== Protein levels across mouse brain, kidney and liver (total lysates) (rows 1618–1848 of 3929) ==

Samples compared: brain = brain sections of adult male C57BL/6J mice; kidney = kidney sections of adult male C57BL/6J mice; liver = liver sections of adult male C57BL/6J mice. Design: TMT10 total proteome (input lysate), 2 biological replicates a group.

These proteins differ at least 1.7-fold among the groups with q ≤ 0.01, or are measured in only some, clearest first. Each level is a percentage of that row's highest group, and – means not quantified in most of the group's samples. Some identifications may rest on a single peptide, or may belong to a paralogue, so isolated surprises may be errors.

* Reep1 (Receptor expression-enhancing protein 1)  brain = 100, kidney = 12, liver = 12
* Chn1 (Alpha2-chimerin)  brain = 100, kidney = 15, liver = 13
* Sfxn5 (Sideroflexin-5)  brain = 100, kidney = 28, liver = 35
* Maob (Amine oxidase [flavin-containing] B)  brain = 55, kidney = 24, liver = 100
* Bphl (Serine hydrolase BPHL)  brain = 24, kidney = 100, liver = 60
* Gnal (Guanine nucleotide binding protein, alpha stimulating, olfactory type)  brain = 100, kidney = 19, liver = 24
* Nifk (MKI67 FHA domain-interacting nucleolar phosphoprotein)  brain = 24, kidney = 62, liver = 100
* H2bc14 (Histone H2B)  brain = 23, kidney = 100, liver = 45
* Prph (Peripherin)  brain = 100, kidney = 26, liver = 19
* Bmp3 (Bone morphogenetic protein 3)  brain = 21, kidney = 36, liver = 100
* Ptdss2 (Phosphatidylserine synthase 2)  brain = 72, kidney = 100, liver = 22
* Rps26 (Small ribosomal subunit protein eS26)  brain = 24, kidney = 46, liver = 100
* Renbp (N-acylglucosamine 2-epimerase)  brain = 22, kidney = 100, liver = 23
* Parp3 (Protein mono-ADP-ribosyltransferase PARP3)  brain = 23, kidney = 80, liver = 100
* Tln1 (Talin-1)  brain = 27, kidney = 100, liver = 60
* Ap2b1 (AP-2 complex subunit beta)  brain = 100, kidney = 28, liver = 28
* Myo5b (Myosin Vb, isoform CRA_a)  brain = 24, kidney = 100, liver = 38
* Plin4 (Perilipin-4)  brain = 100, kidney = 45, liver = 22
* Sgpl1 (Sphingosine-1-phosphate lyase 1)  brain = 27, kidney = 56, liver = 100
* Acy1 (Aminoacylase-1)  brain = 26, kidney = 100, liver = 44
* Usp11 (Ubiquitin carboxyl-terminal hydrolase 11)  brain = 100, kidney = 26, liver = 22
* Gnai1 (Guanine nucleotide-binding protein G(i) subunit alpha-1)  brain = 100, kidney = 41, liver = 20
* Cyp2j5 (Cytochrome P450 2J5)  brain = 28, kidney = 95, liver = 100
* Abhd12 (Lysophosphatidylserine lipase ABHD12)  brain = 100, kidney = 27, liver = 33
* Comtd1 (Catechol O-methyltransferase domain-containing protein 1)  brain = 100, kidney = 98, liver = 21
* Slc25a25 (Mitochondrial adenyl nucleotide antiporter SLC25A25)  brain = 100, kidney = 28, liver = 37
* Por (NADPH--cytochrome P450 reductase)  brain = 27, kidney = 68, liver = 100
* Btd (Biotinidase)  brain = 18, kidney = 59, liver = 100
* Sbf1 (Myotubularin-related protein 5)  brain = 100, kidney = 28, liver = 27
* Col1a2 (Collagen alpha-2(I) chain)  brain = 18, kidney = 100, liver = 49
* Dennd2a (DENN domain-containing protein 2A)  brain = 21, kidney = 100, liver = 86
* Atcay (Caytaxin)  brain = 100, kidney = 28, liver = 20
* Iqsec2 (ARF6 guanine nucleotide exchange factor IQArfGEF)  brain = 100, kidney = 30, liver = 26
* Rock2 (Rho-associated protein kinase)  brain = 100, kidney = 28, liver = 28
* Rab31 (RAB31, member RAS oncogene family)  brain = 100, kidney = 37, liver = 21
* Gsk3b (Glycogen synthase kinase-3 beta)  brain = 100, kidney = 30, liver = 26
* Cndp2 (Cytosolic non-specific dipeptidase)  brain = 25, kidney = 100, liver = 26
* Akap1 (A-kinase anchor protein 1, mitochondrial)  brain = 27, kidney = 76, liver = 100
* Sel1l3 (Protein sel-1 homolog 3)  brain = 23, kidney = 100, liver = 84
* Tenm1 (Teneurin-1)  brain = 100, kidney = 31, liver = 23
* Acaca (Acetyl-CoA carboxylase 1)  brain = 40, kidney = 26, liver = 100
* Trim14 (Tripartite motif-containing protein 14)  brain = 23, kidney = 11, liver = 100
* Arhgap26 (Rho GTPase-activating protein 26)  brain = 100, kidney = 21, liver = 22
* Hnrnpdl (Heterogeneous nuclear ribonucleoprotein D-like)  brain = 100, kidney = 31, liver = 28
* Gsto1 (Glutathione S-transferase omega-1)  brain = 28, kidney = 26, liver = 100
* Prmt8 (Protein arginine N-methyltransferase 8)  brain = 100, kidney = 19, liver = 21
* Dgkz (Diacylglycerol kinase)  brain = 100, kidney = 29, liver = 26
* Itga1 (Integrin alpha-1)  brain = 27, kidney = 100, liver = 50
* Man2b1 (Lysosomal alpha-mannosidase)  brain = 26, kidney = 54, liver = 100
* Slc16a12 (Monocarboxylate transporter 12)  brain = 19, kidney = 100, liver = 53
* Ufl1 (E3 UFM1-protein ligase 1)  brain = 28, kidney = 39, liver = 100
* Eml1 (Echinoderm microtubule-associated protein-like 1)  brain = 100, kidney = 37, liver = 27
* Krt19 (Keratin, type I cytoskeletal 19)  brain = 23, kidney = 100, liver = 60
* Sdf2l1 (Stromal cell-derived factor 2-like protein 1)  brain = 24, kidney = 29, liver = 100
* Hsp90b1 (Endoplasmin)  brain = 27, kidney = 40, liver = 100
* Ca5a (Carbonic anhydrase 5A, mitochondrial)  brain = 35, kidney = 22, liver = 100
* Nherf1 (Na(+)/H(+) exchange regulatory cofactor NHE-RF1)  brain = 33, kidney = 100, liver = 29
* Tor1aip2 (Torsin-1A-interacting protein 2)  brain = 17, kidney = 21, liver = 100
* Unc13c (Protein unc-13 homolog C)  brain = 100, kidney = 26, liver = 18
* Clec14a (C-type lectin domain family 14 member A)  brain = 21, kidney = 100, liver = 41
* Rpl10a (Ribosomal protein)  brain = 26, kidney = 46, liver = 100
* Galns (N-acetylgalactosamine-6-sulfatase)  brain = 25, kidney = 100, liver = 35
* Yif1a (Protein YIF1A)  brain = 21, kidney = 52, liver = 100
* Thnsl1 (Threonine synthase-like 1)  brain = 100, kidney = 40, liver = 27
* Gusb (Beta-glucuronidase)  brain = 29, kidney = 44, liver = 100
* Homer2 (Homer protein homolog 2)  brain = 100, kidney = 19, liver = 40
* Pkp2 (Plakophilin-2)  brain = 27, kidney = 42, liver = 100
* Slc25a21 (Mitochondrial 2-oxodicarboxylate carrier)  brain = 28, kidney = 100, liver = 65
* Ppp2cb (Serine/threonine-protein phosphatase 2A catalytic subunit beta isoform)  brain = 100, kidney = 32, liver = 21
* Adcy9 (Adenylate cyclase type 9)  brain = 100, kidney = 30, liver = 29
* Phactr1 (Phosphatase and actin regulator 1)  brain = 100, kidney = 26, liver = 33
* Itga3 (Integrin alpha-3)  brain = 35, kidney = 100, liver = 27
* Igsf21 (Immunoglobulin superfamily member 21)  brain = 100, kidney = 23, liver = 22
* Pctp (Phosphatidylcholine transfer protein)  brain = 17, kidney = 39, liver = 100
* Gabrb3 (Gamma-aminobutyric acid receptor subunit beta-3)  brain = 100, kidney = 26, liver = 22
* Myadm (Myeloid-associated differentiation marker)  brain = 100, kidney = 38, liver = 19
* A0A140T8K6 (60S ribosomal protein L36)  brain = 21, kidney = 70, liver = 100
* Pcdh17 (Protein Pcdh17)  brain = 100, kidney = 26, liver = 18
* Wnk3 (Serine/threonine-protein kinase WNK3)  brain = 100, kidney = 19, liver = 22
* Slc7a14 (Solute carrier family 7 member 14)  brain = 100, kidney = 28, liver = 42
* Dgat1 (O-acyltransferase)  brain = 27, kidney = 44, liver = 100
* Itih2 (Inter-alpha trypsin inhibitor, heavy chain 2)  brain = 27, kidney = 62, liver = 100
* Kcnab1 (Voltage-gated potassium channel subunit beta-1)  brain = 100, kidney = 16, liver = 14
* Wbscr27 (Protein Wbscr27)  brain = 16, kidney = 100, liver = 98
* Tns1 (Protein Tns1)  brain = 28, kidney = 100, liver = 33
* Rpl26 (Large ribosomal subunit protein uL24)  brain = 26, kidney = 55, liver = 100
* Plg (Plasminogen)  brain = 26, kidney = 56, liver = 100
* Rnf14 (E3 ubiquitin-protein ligase RNF14)  brain = 100, kidney = 25, liver = 62
* Abi2 (Abl interactor 2)  brain = 100, kidney = 36, liver = 26
* Mtmr7 (Myotubularin-related protein 7)  brain = 100, kidney = 18, liver = 20
* Fabp4 (Fatty acid-binding protein, adipocyte)  brain = 21, kidney = 100, liver = 28
* Plxna2 (Plexin-A2)  brain = 100, kidney = 20, liver = 30
* Slc2a13 (Proton myo-inositol cotransporter)  brain = 100, kidney = 26, liver = 27
* Man1a1 (Mannosyl-oligosaccharide 1,2-alpha-mannosidase IA)  brain = 25, kidney = 56, liver = 100
* Tdrkh (Tudor and KH domain-containing protein)  brain = 100, kidney = 20, liver = 20
* Kbtbd11 (Kelch repeat and BTB domain-containing protein 11)  brain = 100, kidney = 28, liver = 23
* Lman2 (Vesicular integral-membrane protein VIP36)  brain = 23, kidney = 57, liver = 100
* Tmem132a (Transmembrane protein 132A)  brain = 100, kidney = 23, liver = 20
* Bckdk ([3-methyl-2-oxobutanoate dehydrogenase [lipoamide]] kinase, mitochondrial)  brain = 39, kidney = 100, liver = 25
* Adgrf5 (Adhesion G protein-coupled receptor F5)  brain = 24, kidney = 100, liver = 51
* Slc14a1 (Urea transporter 1)  brain = 100, kidney = 33, liver = 15
* Cdkl5 (Cyclin-dependent kinase-like 5)  brain = 100, kidney = 29, liver = 24
* Ccs (Copper chaperone for superoxide dismutase)  brain = 28, kidney = 54, liver = 100
* Ttc3 (E3 ubiquitin-protein ligase TTC3)  brain = 100, kidney = 17, liver = 28
* Dusp15 (Dual specificity protein phosphatase 15)  brain = 100, kidney = 30, liver = 18
* Cpne9 (Copine-9)  brain = 100, kidney = 19, liver = 21
* Nsdhl (NAD(P) dependent steroid dehydrogenase-like)  brain = 27, kidney = 43, liver = 100
* Rpl18a (Large ribosomal subunit protein eL20)  brain = 27, kidney = 52, liver = 100
* Bco2 (Beta,beta-carotene 9',10'-oxygenase)  brain = 28, kidney = 75, liver = 100
* Hyou1 (Hypoxia up-regulated protein 1)  brain = 29, kidney = 33, liver = 100
* Pqlc1 (PQ-loop repeat-containing protein 1)  brain = 23, kidney = 26, liver = 100
* Wls (Protein wntless homolog)  brain = 31, kidney = 100, liver = 26
* Pip5k1c (Phosphatidylinositol 4-phosphate 5-kinase type-1 gamma)  brain = 100, kidney = 24, liver = 26
* Slc30a3 (Probable proton-coupled zinc antiporter SLC30A3)  brain = 100, kidney = 22, liver = 20
* D3YYL7 (Protein Gm10126)  brain = 26, kidney = 54, liver = 100
* Fbxw11 (F-box/WD repeat-containing protein 11)  brain = 27, kidney = 37, liver = 100
* Lamb2 (Laminin subunit beta-2)  brain = 59, kidney = 100, liver = 26
* Agpat1 (1-acyl-sn-glycerol-3-phosphate acyltransferase)  brain = 100, kidney = 69, liver = 17
* Ca4 (Carbonic anhydrase 4)  brain = 82, kidney = 100, liver = 26
* Gpcpd1 (Glycerophosphocholine phosphodiesterase GPCPD1)  brain = 87, kidney = 26, liver = 100
* Mfsd1 (Lysosomal dipeptide transporter MFSD1)  brain = 25, kidney = 100, liver = 67
* Trim36 (E3 ubiquitin-protein ligase Trim36)  brain = 100, kidney = 30, liver = 17
* Cnn3 (Calponin)  brain = 28, kidney = 100, liver = 47
* A0A140T8T3 (Protein Rps18-ps3)  brain = 28, kidney = 61, liver = 100
* Hist2h3b (Histone H3)  brain = 25, kidney = 100, liver = 51
* Itih5 (Inter-alpha-trypsin inhibitor heavy chain H5)  brain = 47, kidney = 100, liver = 26
* Gstt2 (Glutathione S-transferase theta-2)  brain = 25, kidney = 100, liver = 61
* Atp2a3 (Calcium-transporting ATPase)  brain = 100, kidney = 43, liver = 23
* Rab2b (Ras-related protein Rab-2B)  brain = 100, kidney = 26, liver = 25
* Srgap1 (SLIT-ROBO Rho GTPase-activating protein 1)  brain = 100, kidney = 33, liver = 22
* C6 (Complement component C6)  brain = 27, kidney = 53, liver = 100
* Ppp2r5e (Serine/threonine-protein phosphatase 2A 56 kDa regulatory subunit epsilon isoform)  brain = 100, kidney = 23, liver = 26
* Agtrap (Type-1 angiotensin II receptor-associated protein)  brain = 31, kidney = 100, liver = 21
* Lpar1 (Lysophosphatidic acid receptor 1)  brain = 100, kidney = 17, liver = 26
* Abi1 (Abl interactor 1)  brain = 100, kidney = 67, liver = 22
* Apoa4 (Apolipoprotein A-IV)  brain = 29, kidney = 88, liver = 100
* Stk32c (Serine/threonine-protein kinase 32C)  brain = 100, kidney = 29, liver = 26
* Jam2 (Junctional adhesion molecule B)  brain = 100, kidney = 37, liver = 28
* Manba (Beta-mannosidase)  brain = 26, kidney = 65, liver = 100
* Cirbp (Cold inducible RNA binding protein, isoform CRA_a)  brain = 100, kidney = 51, liver = 22
* Dync1li2 (Cytoplasmic dynein 1 light intermediate chain 2)  brain = 100, kidney = 32, liver = 30
* Cmbl (Carboxymethylenebutenolidase homolog)  brain = 28, kidney = 85, liver = 100
* 2200002D01Rik (RIKEN cDNA 2200002D01 gene)  brain = 22, kidney = 84, liver = 100
* Emilin1 (EMILIN-1)  brain = 24, kidney = 100, liver = 42
* Abhd10 (Mycophenolic acid acyl-glucuronide esterase, mitochondrial)  brain = 100, kidney = 45, liver = 21
* Lama1 (Laminin subunit alpha-1)  brain = 54, kidney = 100, liver = 26
* Rab11fip3 (Rab11 family-interacting protein 3)  brain = 38, kidney = 100, liver = 21
* Faah (Fatty-acid amide hydrolase 1)  brain = 25, kidney = 32, liver = 100
* Rab35 (RAB35, member RAS oncogene family)  brain = 100, kidney = 57, liver = 28
* Aamdc (Mth938 domain-containing protein)  brain = 100, kidney = 28, liver = 20
* Ap3m2 (AP-3 complex subunit mu-2)  brain = 100, kidney = 32, liver = 25
* Txndc5 (Thioredoxin domain-containing protein 5)  brain = 28, kidney = 34, liver = 100
* Tacc1 (Transforming acidic coiled-coil-containing protein 1)  brain = 100, kidney = 33, liver = 21
* Pcdh9 (Protein Pcdh9)  brain = 100, kidney = 13, liver = 20
* Cpne7 (Copine-7)  brain = 100, kidney = 29, liver = 28
* Itsn1 (Intersectin-1)  brain = 100, kidney = 30, liver = 44
* Iqsec1 (IQ motif and SEC7 domain-containing protein 1)  brain = 100, kidney = 22, liver = 22
* Adrbk1 (Protein-serine/threonine kinase)  brain = 100, kidney = 29, liver = 28
* Calb1 (Calbindin)  brain = 83, kidney = 100, liver = 25
* Trap1 (Heat shock protein 75 kDa, mitochondrial)  brain = 28, kidney = 100, liver = 73
* Elmo2 (Engulfment and cell motility protein 2)  brain = 100, kidney = 36, liver = 28
* Mcfd2 (Multiple coagulation factor deficiency 2 isoform 1)  brain = 15, kidney = 20, liver = 100
* Rps27l (40S ribosomal protein S27)  brain = 24, kidney = 44, liver = 100
* Cldn7 (Claudin)  brain = 23, kidney = 100, liver = 18
* Sort1 (Sortilin)  brain = 100, kidney = 40, liver = 29
* Ldlr (Low-density lipoprotein receptor)  brain = 27, kidney = 27, liver = 100
* Tvp23b (Golgi apparatus membrane protein TVP23 homolog B)  brain = 21, kidney = 100, liver = 58
* Ark2n (Protein ARK2N)  brain = 100, kidney = 41, liver = 20
* Serpinc1 (Antithrombin-III)  brain = 28, kidney = 90, liver = 100
* Parl (Presenilin-associated rhomboid-like protein, mitochondrial)  brain = 26, kidney = 100, liver = 63
* Eif5a2 (Eukaryotic translation initiation factor 5A-2)  brain = 100, kidney = 41, liver = 22
* Acot8 (Acyl-coenzyme A thioesterase 8)  brain = 18, kidney = 100, liver = 41
* Lgals8 (Galectin)  brain = 25, kidney = 30, liver = 100
* Gpc1 (Glypican 1, isoform CRA_c)  brain = 100, kidney = 28, liver = 24
* Serpind1 (Heparin cofactor 2)  brain = 24, kidney = 64, liver = 100
* Wfs1 (Wolframin)  brain = 100, kidney = 26, liver = 24
* Pdp2 ([Pyruvate dehydrogenase [acetyl-transferring]]-phosphatase 2, mitochondrial)  brain = 28, kidney = 100, liver = 65
* Stx3 (Syntaxin-3)  brain = 27, kidney = 100, liver = 21
* Fmnl1 (Formin-like 1, isoform CRA_c)  brain = 100, kidney = 70, liver = 27
* Mlycd (Malonyl-CoA decarboxylase, mitochondrial)  brain = 30, kidney = 78, liver = 100
* Cyp2u1 (Cytochrome P450 2U1)  brain = 27, kidney = 24, liver = 100
* Mia3 (Melanoma inhibitory activity protein 3)  brain = 27, kidney = 32, liver = 100
* Itpka (Inositol-trisphosphate 3-kinase A)  brain = 100, kidney = 62, liver = 25
* Aacs (Acetoacetyl-CoA synthetase)  brain = 24, kidney = 100, liver = 72
* Mpp3 (MAGUK p55 subfamily member 3)  brain = 100, kidney = 31, liver = 28
* Tanc2 (Protein TANC2)  brain = 100, kidney = 46, liver = 22
* Lgals3 (Galectin-3)  brain = 25, kidney = 100, liver = 93
* Pdia3 (Protein disulfide-isomerase A3)  brain = 30, kidney = 51, liver = 100
* Galnt3 (Polypeptide N-acetylgalactosaminyltransferase 3)  brain = 23, kidney = 100, liver = 24
* Kif3b (Kinesin-like protein)  brain = 100, kidney = 43, liver = 27
* Cacna1a (Voltage-dependent P/Q-type calcium channel subunit alpha-1A)  brain = 100, kidney = 26, liver = 25
* Tomm40l (Mitochondrial import receptor subunit TOM40B)  brain = 100, kidney = 46, liver = 29
* Nckipsd (NCK-interacting protein with SH3 domain)  brain = 100, kidney = 19, liver = 20
* Necap1 (Adaptin ear-binding coat-associated protein 1)  brain = 100, kidney = 23, liver = 35
* Arpc1a (Actin-related protein 2/3 complex subunit 1A)  brain = 100, kidney = 43, liver = 30
* Pex11a (Peroxisomal membrane protein 11A)  brain = 29, kidney = 77, liver = 100
* Arfgef3 (Brefeldin A-inhibited guanine nucleotide-exchange protein 3)  brain = 100, kidney = 25, liver = 36
* Lxn (Latexin)  brain = 100, kidney = 24, liver = 25
* Tmem214 (Transmembrane protein 214)  brain = 28, kidney = 50, liver = 100
* Sult1c2 (Sulfotransferase 1C2)  brain = 26, kidney = 100, liver = 20
* Ldhb (L-lactate dehydrogenase B chain)  brain = 93, kidney = 100, liver = 26
* Tap1 (Antigen peptide transporter 1)  brain = 27, kidney = 48, liver = 100
* Rack1 (Small ribosomal subunit protein RACK1)  brain = 30, kidney = 49, liver = 100
* Pcca (Propionyl-CoA carboxylase alpha chain, mitochondrial)  brain = 29, kidney = 100, liver = 63
* Ppa1 (Inorganic pyrophosphatase)  brain = 40, kidney = 30, liver = 100
* Steap2 (MCG2960, isoform CRA_b)  brain = 92, kidney = 100, liver = 22
* Phyhd1 (Phytanoyl-CoA dioxygenase domain-containing protein 1)  brain = 26, kidney = 48, liver = 100
* Gramd1b (GRAM domain-containing protein 1B)  brain = 79, kidney = 100, liver = 25
* Map2k4 (Dual specificity mitogen-activated protein kinase kinase 4)  brain = 100, kidney = 25, liver = 47
* Sult4a1 (Sulfotransferase 4A1)  brain = 100, kidney = 18, liver = 32
* Slc31a1 (High affinity copper uptake protein 1)  brain = 26, kidney = 69, liver = 100
* Pitpna (Phosphatidylinositol transfer protein alpha isoform)  brain = 100, kidney = 31, liver = 31
* Ift122 (Intraflagellar transport protein 122 homolog)  brain = 76, kidney = 100, liver = 23
* Mpz (Myelin protein P0)  brain = 100, kidney = 41, liver = 25
* Kcnj16 (Inward rectifier potassium channel 16)  brain = 48, kidney = 100, liver = 27
* Prom1 (Prominin-1)  brain = 79, kidney = 100, liver = 22
* Amt (Aminomethyltransferase)  brain = 28, kidney = 100, liver = 70
* Asap1 (Arf-GAP with SH3 domain, ANK repeat and PH domain-containing protein 1)  brain = 100, kidney = 31, liver = 31
* Psmb9 (Proteasome subunit beta type)  brain = 34, kidney = 28, liver = 100
* Slc12a7 (Solute carrier family 12 member 7)  brain = 28, kidney = 100, liver = 54
* Dnajc25 (DnaJ homolog subfamily C member 25)  brain = 24, kidney = 21, liver = 100
* Ywhah (14-3-3 protein eta)  brain = 100, kidney = 33, liver = 22
* Elmo1 (Engulfment and cell motility protein 1)  brain = 100, kidney = 32, liver = 21
* Gabbr2 (Gamma-aminobutyric acid type B receptor subunit 2)  brain = 100, kidney = 27, liver = 23
* Kcnj13 (Inward rectifier potassium channel 13)  brain = 100, kidney = 22, liver = 19
* Cdh20 (Cadherin-20)  brain = 100, kidney = 20, liver = 41
* Acadm (Medium-chain specific acyl-CoA dehydrogenase, mitochondrial)  brain = 27, kidney = 100, liver = 42
* Atp5mj (ATP synthase F(0) complex subunit j, mitochondrial)  brain = 68, kidney = 100, liver = 16
* Pitpnm2 (Membrane-associated phosphatidylinositol transfer protein 2)  brain = 100, kidney = 29, liver = 39
* Cyp4a10 (Cytochrome P450 4A10)  brain = 24, kidney = 100, liver = 71
* Myo1d (Unconventional myosin-Id)  brain = 100, kidney = 65, liver = 29